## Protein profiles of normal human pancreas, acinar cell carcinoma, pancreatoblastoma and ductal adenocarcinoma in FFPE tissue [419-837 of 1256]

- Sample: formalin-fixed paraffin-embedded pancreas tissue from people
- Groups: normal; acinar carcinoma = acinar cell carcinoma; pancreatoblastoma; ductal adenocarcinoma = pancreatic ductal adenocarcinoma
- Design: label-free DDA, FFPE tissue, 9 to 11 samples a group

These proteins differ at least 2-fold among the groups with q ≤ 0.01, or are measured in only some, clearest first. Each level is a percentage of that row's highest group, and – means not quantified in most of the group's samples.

| symbol | normal | acinar carcinoma | pancreatoblastoma | ductal adenocarcinoma |
| --- | --- | --- | --- | --- |
| ERP29 | 100 | 55 | 48 | 29 |
| NSUN2 | 29 | 100 | 87 | 93 |
| TLN1 | 33 | 52 | 37 | 100 |
| MIA3 | 100 | 59 | 32 | 25 |
| CDK5RAP3 | 100 | 42 | 39 | 28 |
| IGF2BP1 | – | 3 | 100 | – |
| AP2A1 | 40 | 61 | 57 | 100 |
| HINT2 | 100 | 47 | 26 | 29 |
| CBX3 | 25 | 77 | 100 | 50 |
| LSP1 | – | 43 | 19 | 100 |
| RTN3 | 100 | 34 | 29 | 57 |
| SEC24D | 100 | 54 | 26 | 42 |
| SRSF3 | 24 | 100 | 98 | 45 |
| SNRNP40 | 29 | 76 | 100 | 55 |
| NANS | 100 | 65 | 28 | 44 |
| ITGAM | – | 11 | 13 | 100 |
| CFB | 18 | 49 | 68 | 100 |
| RPS19 | 100 | 52 | 50 | 38 |
| NONO | 44 | 76 | 100 | 57 |
| CAST | 34 | 38 | 34 | 100 |
| GSN | 25 | 40 | 37 | 100 |
| SRSF10 | 31 | 59 | 100 | 36 |
| HRG | 18 | 63 | 57 | 100 |
| AKAP12 | 14 | 49 | 17 | 100 |
| SRSF6 | 36 | 77 | 100 | 50 |
| IQGAP2 | 100 | 29 | 20 | 24 |
| PLIN3 | 31 | 56 | 53 | 100 |
| TMED3 | 100 | 71 | 47 | 24 |
| MFAP2 | 8 | 34 | 28 | 100 |
| SLC2A1 | – | 15 | 69 | 100 |
| MEST | – | 36 | 100 | 9 |
| PCCB | 100 | 58 | 43 | 27 |
| CAPN2 | 46 | 51 | 38 | 100 |
| HIBCH | 100 | 45 | 38 | 24 |
| RPL36 | 100 | 76 | 80 | 37 |
| NADK2 | 100 | 58 | 51 | 26 |
| PTPN6 | 18 | 72 | 47 | 100 |
| THBS2 | – | 13 | 27 | 100 |
| RBM39 | 29 | 80 | 100 | 56 |
| ADSS2 | 24 | 100 | 94 | 98 |
| SEC16A | 100 | 66 | 24 | 49 |
| EHD1 | 35 | 42 | 35 | 100 |
| LCP1 | 18 | 36 | 41 | 100 |
| LYZ | 10 | 21 | 56 | 100 |
| SRM | 100 | 42 | 36 | 27 |
| PARP4 | – | 22 | 39 | 100 |
| BCAP31 | 100 | 80 | 35 | 50 |
| COPA | 100 | 58 | 37 | 56 |
| ACTR3 | 38 | 51 | 50 | 100 |
| COLGALT1 | – | 32 | 35 | 100 |
| BGN | 16 | 33 | 32 | 100 |
| SLC25A20 | 100 | 31 | 19 | 39 |
| C1QB | 16 | 52 | 74 | 100 |
| TBCA | 42 | 77 | 100 | 46 |
| YWHAZ | 34 | 64 | 64 | 100 |
| MFGE8 | 61 | 27 | 34 | 100 |
| ARPC2 | 40 | 48 | 52 | 100 |
| ALDH5A1 | 74 | 100 | 32 | 26 |
| IDH2 | 100 | 79 | 49 | 31 |
| S100A4 | 16 | 20 | 23 | 100 |
| RPL13A/RPL13AP3 | 100 | 55 | 52 | 34 |
| MSN | 34 | 35 | 34 | 100 |
| SEC61B | 100 | 62 | 32 | – |
| CCAR2 | 37 | 48 | 100 | 51 |
| AIFM1 | 100 | 88 | 47 | 36 |
| EEF2 | 100 | 53 | 41 | 44 |
| PFN1 | 41 | 72 | 80 | 100 |
| RBM4/RBM4B | 40 | 70 | 100 | 31 |
| SARNP | 42 | 65 | 100 | 49 |
| COQ8A | 100 | 55 | 26 | – |
| IFI30 | 13 | 61 | 57 | 100 |
| ITGB1 | 32 | 40 | 53 | 100 |
| SPCS3 | 100 | 26 | – | – |
| SRSF5 | 61 | 61 | 100 | 30 |
| SERPINI2 | 100 | 17 | – | – |
| LUM | 24 | 40 | 15 | 100 |
| B4DMI7 | 100 | 24 | – | – |
| ACADM | 100 | 58 | 31 | 22 |
| GAPDH | 40 | 67 | 71 | 100 |
| SNRPF | 32 | 91 | 100 | 51 |
| RNF213 | 19 | 60 | 38 | 100 |
| ARHGDIB | 23 | 47 | 41 | 100 |
| WDR1 | 37 | 53 | 45 | 100 |
| CNN3 | 29 | 49 | 36 | 100 |
| SRRT | 36 | 78 | 100 | 69 |
| POTEE/POTEI | 34 | 47 | 100 | 92 |
| LPP | 28 | 42 | 34 | 100 |
| SLC25A22 | 100 | 86 | 48 | 23 |
| PLXNB2 | 34 | 46 | 52 | 100 |
| CHDH | 100 | 95 | 41 | 10 |
| COPB2 | 100 | 63 | 39 | 54 |
| THOC2 | 22 | 56 | 100 | – |
| PGRMC2 | 100 | 46 | 46 | 39 |
| ACTC1/ACTA1/ACTG2 | 26 | 34 | 20 | 100 |
| KCTD14 | 100 | 17 | – | – |
| TPM3 | 42 | 69 | 59 | 100 |
| C4BPA | 8 | 62 | 28 | 100 |
| S100A16 | – | 29 | 45 | 100 |
| DDX42 | 21 | 76 | 100 | 56 |
| RNPS1 | 37 | 61 | 100 | 45 |
| TRA2B | 43 | 72 | 100 | 50 |
| ARHGAP1 | 41 | 45 | 41 | 100 |
| CAV1 | 67 | 33 | 27 | 100 |
| RAB3D | 100 | 65 | 21 | – |
| MCM2 | – | 21 | 100 | 14 |
| USO1 | 100 | 45 | 47 | 46 |
| HM13 | 100 | 57 | 32 | 54 |
| RBM14 | 41 | 75 | 100 | 55 |
| SCLY | 100 | 60 | 44 | 16 |
| PFAS | 50 | 80 | 100 | 25 |
| MAGOHB | 40 | 82 | 100 | 63 |
| U2SURP | – | 59 | 100 | 23 |
| DES | 10 | 17 | 27 | 100 |
| HNRNPC | 46 | 80 | 100 | 52 |
| RPLP1 | 100 | 71 | 46 | 31 |
| PLS3 | 32 | 32 | 27 | 100 |
| HCFC1 | 40 | 83 | 100 | 54 |
| NQO1 | – | 16 | 20 | 100 |
| SERPINB1 | 100 | 41 | 27 | 47 |
| MYO1E | – | 31 | 29 | 100 |
| CPSF1 | – | 54 | 100 | 24 |
| RPL28 | 100 | 95 | 90 | 34 |
| RPS14 | 100 | 43 | 49 | 34 |
| HID1 | 100 | 54 | 25 | 27 |
| RPS18 | 100 | 53 | 58 | 36 |
| ACTR2 | 40 | 66 | 64 | 100 |
| CPT2 | 100 | 37 | 23 | 31 |
| MYH10 | 16 | 86 | 82 | 100 |
| PAFAH1B3 | 29 | 63 | 100 | 52 |
| MCM7 | – | 19 | 100 | 16 |
| FASN | 27 | 57 | 100 | 84 |
| MPI | 100 | 48 | 38 | 31 |
| AEBP1 | – | 29 | 30 | 100 |
| MRC2 | 11 | 36 | 25 | 100 |
| ARCN1 | 100 | 56 | 46 | 55 |
| HLA-C | 22 | 79 | – | 100 |
| AKR7A3 | 100 | 43 | 39 | 10 |
| TPT1 | 100 | 53 | 39 | 53 |
| GNPNAT1 | 100 | 65 | 40 | 29 |
| AHNAK2 | 18 | – | – | 100 |
| RPS26/RPS26P11 | 100 | 68 | 71 | 34 |
| RPL10 | 100 | 54 | 50 | 36 |
| SRRM2 | 44 | 66 | 100 | 48 |
| RACK1 | 100 | 76 | 70 | 41 |
| ACADS | 100 | 46 | 26 | 21 |
| PCBD1 | 93 | 100 | 81 | 24 |
| PDLIM5 | 57 | 38 | 43 | 100 |
| HSD17B12 | 100 | 42 | 32 | 40 |
| TMEM205 | 100 | 65 | 44 | 36 |
| MNDA | 16 | 24 | 48 | 100 |
| PMM2 | 100 | 51 | 39 | 35 |
| XRN2 | 33 | 93 | 100 | 62 |
| ACTB | 42 | 48 | 54 | 100 |
| MYO1F | 19 | 36 | 31 | 100 |
| PRPF6 | 33 | 89 | 100 | – |
| Q9NXW1 | 100 | 33 | 52 | 50 |
| CORO1A | 17 | 40 | 24 | 100 |
| DDX5 | 42 | 83 | 100 | 77 |
| ARPC3 | 42 | 46 | 47 | 100 |
| COPG1 | 100 | 62 | 36 | 58 |
| OCIAD2 | 24 | 35 | 33 | 100 |
| NUDT21 | 43 | 58 | 100 | 52 |
| LMAN2 | 100 | 68 | 39 | 32 |
| GCDH | 100 | 76 | 44 | 29 |
| ASPN | 11 | 28 | – | 100 |
| PGM1 | 100 | 40 | 38 | 48 |
| SFN | – | 15 | 40 | 100 |
| PFKM | 30 | 89 | 100 | 68 |
| MATR3 | 47 | 65 | 100 | 59 |
| SMPDL3B | 100 | 26 | – | – |
| IFI16 | – | 21 | 31 | 100 |
| SFXN3 | 35 | 57 | 66 | 100 |
| SEC24A | 98 | 100 | 30 | 58 |
| TMED9 | 100 | 74 | 45 | 39 |
| HNRNPA2B1 | 50 | 86 | 100 | 52 |
| TAF15 | 46 | 100 | 97 | 62 |
| RPL34 | 100 | 53 | 72 | 33 |
| CRABP2 | – | 13 | 100 | 61 |
| TCERG1 | 31 | 82 | 100 | 73 |
| RPL8 | 100 | 50 | 60 | 37 |
| FLII | 32 | 44 | 44 | 100 |
| POLR2H | 26 | 56 | 100 | 42 |
| MAOA | 38 | 100 | 32 | 18 |
| RPS28 | 100 | 89 | 87 | 36 |
| PARVA | 42 | 37 | 43 | 100 |
| DHTKD1 | 100 | 25 | 37 | – |
| FMC1/LUC7L2 | 41 | 55 | 100 | 48 |
| NSF | 100 | 66 | 47 | 55 |
| UGDH | 33 | 100 | 87 | 30 |
| MIA2 | 100 | 71 | 29 | – |
| JCHAIN | 12 | 43 | 21 | 100 |
| RBBP4 | 36 | 67 | 100 | 53 |
| TPD52 | 100 | 52 | 30 | 36 |
| EPS8 | – | 23 | – | 100 |
| TJP2 | 15 | 31 | 56 | 100 |
| COTL1 | 24 | 24 | 30 | 100 |
| ARPC4 | 42 | 58 | 80 | 100 |
| DPY30 | 38 | 58 | 100 | 62 |
| SNRPA1 | 45 | 55 | 100 | 48 |
| PLS1 | 29 | 42 | 32 | 100 |
| MXRA5 | – | – | 18 | 100 |
| COPB1 | 100 | 56 | 35 | 56 |
| FHL2 | – | 24 | 41 | 100 |
| CTSC | – | 36 | 100 | 50 |
| PEA15 | 27 | 35 | 66 | 100 |
| APPL1 | 100 | 94 | 56 | 24 |
| ATL3 | 84 | 56 | 44 | 100 |
| ANP32A | 41 | 83 | 100 | 56 |
| UFC1 | 100 | 47 | 39 | 36 |
| SPATS2L | 30 | 45 | 43 | 100 |
| SPINK1 | 100 | 76 | 22 | – |
| AHCYL1 | 100 | 35 | 30 | 38 |
| COMTD1 | 100 | 38 | 26 | – |
| CD44 | 48 | 26 | 75 | 100 |
| HTATIP2 | – | 68 | 17 | 100 |
| ALDOA | 38 | 46 | 39 | 100 |
| NDRG1 | 28 | 44 | 33 | 100 |
| RALA | 43 | 49 | 75 | 100 |
| LMCD1 | 26 | 57 | 28 | 100 |
| EIF5A/EIF5AL1 | 100 | 61 | 64 | 44 |
| DPP4 | – | 12 | 100 | 46 |
| HDAC2 | 37 | 75 | 100 | 48 |
| CAVIN3 | 30 | 34 | 24 | 100 |
| TARS1 | 100 | 55 | 42 | 42 |
| LPCAT2 | – | 30 | 42 | 100 |
| SPRYD4 | 84 | 100 | 53 | 30 |
| AK4 | – | 64 | 16 | 100 |
| TMED2 | 100 | 77 | 55 | 38 |
| APOH | 26 | 43 | 40 | 100 |
| ND2 | 100 | 29 | – | 40 |
| ALAD | 100 | 57 | 33 | 45 |
| SAFB | 41 | 77 | 100 | 33 |
| RGN | 100 | 33 | – | – |
| PICALM | 42 | 45 | 55 | 100 |
| PPP3CA | 38 | 65 | 62 | 100 |
| SRP14 | 68 | 51 | 100 | 36 |
| ILK | 44 | 47 | 38 | 100 |
| OS9 | 100 | 45 | 24 | – |
| ALG1 | 100 | 47 | 37 | 36 |
| HK2 | – | 35 | 17 | 100 |
| SUCLG1 | 100 | 52 | 36 | 43 |
| VTN | 21 | 59 | 60 | 100 |
| MAT2A | 100 | 67 | 74 | 36 |
| NT5C2 | 57 | 39 | 72 | 100 |
| KHDRBS1 | 42 | 55 | 100 | 66 |
| LXN | 26 | 52 | 47 | 100 |
| CSRP1 | 31 | 54 | 33 | 100 |
| SKIC2 | 100 | 90 | 51 | 35 |
| IGF2BP2 | – | 20 | 100 | 20 |
| CYRIB | 39 | 71 | 87 | 100 |
| S100A9 | 27 | 22 | 21 | 100 |
| EMILIN1 | 16 | 39 | 38 | 100 |
| ABHD10 | 100 | 80 | 50 | 35 |
| PCNA | 30 | 78 | 100 | 68 |
| KNG1 | 25 | 69 | 61 | 100 |
| LIG3 | 100 | 25 | 31 | – |
| CD55 | – | 16 | – | 100 |
| BORCS6 | 100 | 39 | 24 | – |
| B2M | 21 | 100 | 36 | 72 |
| CTTN | 50 | 50 | 47 | 100 |
| SERPING1 | 28 | 37 | 40 | 100 |
| CNPY2 | 87 | 98 | 100 | 46 |
| SRP19 | 100 | 46 | 39 | – |
| CORO7 | 32 | 53 | 98 | 100 |
| ACADSB | 100 | 49 | 41 | 25 |
| GALE | 27 | 62 | 61 | 100 |
| CCDC90B | 100 | 44 | 28 | 55 |
| AGT | 26 | 57 | 66 | 100 |
| MAT1A | 100 | 28 | – | – |
| EPRS1 | 100 | 62 | 41 | 49 |
| FN3K | 100 | 74 | 36 | 52 |
| PLG | 24 | 54 | 65 | 100 |
| ITPA | 34 | 38 | 61 | 100 |
| GARS1 | 100 | 39 | 46 | 51 |
| PKP3 | 14 | 21 | 41 | 100 |
| PLPBP | 100 | 48 | 58 | 37 |
| MOGS | 100 | 50 | 44 | 41 |
| PGRMC1 | 42 | 100 | 87 | 59 |
| PLD3 | 25 | 27 | 100 | 40 |
| CP | 25 | 44 | 73 | 100 |
| GIPC2 | 100 | 35 | 31 | – |
| ANXA4 | 100 | 21 | 25 | 42 |
| SNRPA | 48 | 76 | 100 | 69 |
| SYNGR2 | 81 | 49 | 36 | 100 |
| HNRNPH1 | 49 | 89 | 100 | 54 |
| STOM | 29 | 30 | 34 | 100 |
| TRA2A | – | 54 | 100 | 35 |
| SMC3 | 29 | 46 | 100 | 24 |
| RPL35A | 100 | 53 | 65 | 34 |
| ITGB2 | – | 25 | 25 | 100 |
| PRDX5 | 100 | 79 | 35 | 79 |
| ANP32E | 36 | 95 | 100 | 63 |
| SACM1L | 100 | 55 | 45 | 52 |
| TMED10 | 96 | 100 | 46 | 48 |
| CMPK1 | 74 | 44 | 37 | 100 |
| RARRES2 | 100 | 44 | – | 23 |
| SFPQ | 47 | 72 | 100 | 68 |
| XPO5 | 26 | 88 | 100 | 47 |
| APCS | 40 | 64 | 24 | 100 |
| ORM1 | 31 | 49 | 54 | 100 |
| NDUFB5 | 19 | 72 | 95 | 100 |
| GBP1 | – | 40 | 29 | 100 |
| AMT | 100 | 36 | 37 | – |
| MAN2C1 | 37 | 32 | 30 | 100 |
| EIF2S3/EIF2S3B | 100 | 56 | 46 | 56 |
| FAP | – | 20 | – | 100 |
| SEC62 | 98 | 100 | 38 | 35 |
| SRSF11 | 35 | 81 | 100 | 53 |
| OSBP | 100 | 69 | 48 | 58 |
| HMGA1 | 27 | 49 | 55 | 100 |
| TNFAIP2 | – | 19 | – | 100 |
| RELA | 45 | 41 | 53 | 100 |
| PDLIM1 | 55 | 47 | 36 | 100 |
| CLIC4 | 51 | 39 | 31 | 100 |
| C1S | – | 32 | 23 | 100 |
| LPCAT3 | 100 | 100 | 35 | 55 |
| TP53BP1 | – | 40 | 100 | 26 |
| HNRNPL | 48 | 67 | 100 | 55 |
| EPS8L2 | 23 | 58 | 42 | 100 |
| SUMO2/SUMO4/SUMO3 | 27 | – | – | 100 |
| MACF1 | 27 | 50 | 71 | 100 |
| DDT/DDTL | 100 | 56 | 36 | 30 |
| CES1 | 100 | 15 | 56 | 67 |
| PLOD1 | – | 34 | 54 | 100 |
| G3BP1 | 50 | 90 | 100 | 84 |
| MYADM | – | 28 | 46 | 100 |
| EML4 | 100 | 37 | 29 | 37 |
| CSTF3 | 25 | 62 | 100 | 54 |
| SERPINA1 | 32 | 48 | 65 | 100 |
| LARP1 | 100 | 71 | 51 | 37 |
| IGF2BP3 | – | 12 | 100 | 31 |
| IGBP1 | 100 | 44 | 42 | 64 |
| TXNRD2 | 100 | 68 | 44 | 34 |
| APEX1 | 41 | 61 | 100 | 55 |
| MCM4 | – | 15 | 100 | 22 |
| GRB2 | 43 | 64 | 85 | 100 |
| RUSF1 | 100 | 48 | 25 | 41 |
| MYO1C | 94 | 84 | 43 | 100 |
| MCM6 | – | 21 | 100 | 17 |
| SUCLG2 | 100 | 66 | 37 | 40 |
| TWF1 | 47 | 100 | 98 | 92 |
| DNAJA2 | 44 | 60 | 100 | 71 |
| GOSR2 | 100 | 46 | 43 | – |
| PACSIN2 | 100 | 53 | 30 | 48 |
| ERH | 35 | 53 | 100 | 45 |
| NAPRT | 26 | 45 | 27 | 100 |
| PRDX2 | 81 | 69 | 100 | 39 |
| PTGFRN | 100 | 57 | 43 | 33 |
| ALG9 | 100 | 37 | – | – |
| RPL38 | 100 | 54 | 64 | 41 |
| DNPH1 | 100 | 69 | 64 | 35 |
| PDXDC1 | 100 | 73 | 23 | 66 |
| FUCA1 | 26 | 70 | 87 | 100 |
| TSN | 44 | 61 | 100 | 55 |
| YWHAH | 46 | 67 | 64 | 100 |
| ALDH18A1 | 100 | 52 | 29 | 36 |
| ITIH4 | 18 | 58 | 60 | 100 |
| PNP | 45 | 62 | 82 | 100 |
| ARPC1B | – | 59 | 41 | 100 |
| DIAPH1 | 49 | 73 | 39 | 100 |
| GPX1 | 32 | 66 | 67 | 100 |
| CANX | 100 | 65 | 52 | 47 |
| TMOD3 | 59 | 46 | 59 | 100 |
| PHPT1 | 100 | 76 | 52 | 35 |
| RPL37A | 100 | 58 | 61 | 34 |
| PPP4R1 | – | 40 | 60 | 100 |
| PSMB8 | 28 | 63 | 52 | 100 |
| RBM8A | 49 | 84 | 100 | 54 |
| CFL1 | 40 | 65 | 69 | 100 |
| ICAM1 | – | 32 | 69 | 100 |
| UCHL1 | 17 | 100 | 41 | 48 |
| SKP1 | 66 | 100 | 93 | 48 |
| PRPF31 | 48 | 57 | 100 | 62 |
| WARS1 | 100 | 66 | 44 | 87 |
| CA2 | 100 | 20 | 27 | 37 |
| EZR | 55 | 40 | 40 | 100 |
| RP2 | – | 41 | – | 100 |
| RNASET2 | 19 | 50 | 100 | 39 |
| HNRNPAB | 40 | 100 | 97 | 71 |
| ALDOC | – | 50 | 59 | 100 |
| ENO1 | 39 | 54 | 78 | 100 |
| MARS1 | 100 | 69 | 57 | 44 |
| GGT1/GGT3P/GGT2P | 100 | 31 | 52 | 29 |
| SQOR | 65 | 41 | 29 | 100 |
| TF | 35 | 46 | 50 | 100 |
| RHOG | 33 | 47 | 57 | 100 |
| HLA-DRA | 27 | 54 | 37 | 100 |
| HNRNPD | 45 | 62 | 100 | 48 |
| GTF2I | 35 | 76 | 100 | 45 |
| CPSF7 | 41 | 65 | 100 | 49 |
| TRIM28 | 39 | 77 | 100 | 61 |
| ACO2 | 100 | 41 | 35 | 46 |
| C3 | 29 | 45 | 38 | 100 |
| ARF4 | 100 | 73 | 42 | 63 |
| GCAT | 100 | 18 | – | – |
| NDUFA4 | 100 | 57 | 41 | 29 |
| NFIC | 100 | 39 | – | – |
| CFH | 24 | 58 | 72 | 100 |
| LRRFIP1 | 43 | 40 | 42 | 100 |
| CKMT1A | 21 | 62 | 35 | 100 |
| AGO2 | 37 | 80 | 100 | 67 |
| BOLA2 | 46 | 68 | 84 | 100 |
| FARSB | 100 | 59 | 44 | 48 |
| MCU | – | 41 | 34 | 100 |
| ORM2 | 35 | 56 | 46 | 100 |
| GFUS | 100 | 58 | 37 | 60 |
| NDUFS6 | 100 | 54 | 61 | 42 |
| H3BN98 | 32 | 58 | – | 100 |
| CRIP1 | – | 64 | 26 | 100 |
| CIB1 | 64 | 50 | 36 | 100 |
| SERPINA3 | 27 | 47 | 100 | 84 |
| BCLAF1 | 43 | 37 | 100 | 45 |
| EDC4 | 35 | 63 | 100 | 49 |
| RAB23 | – | 47 | 46 | 100 |
| DECR1 | 100 | 91 | 63 | 41 |
| EEF1A1 | 100 | 49 | 49 | 55 |
| UBXN1 | 36 | 64 | 83 | 100 |
| FLOT1 | 45 | 41 | 42 | 100 |
| AKR1A1 | 100 | 63 | 45 | 46 |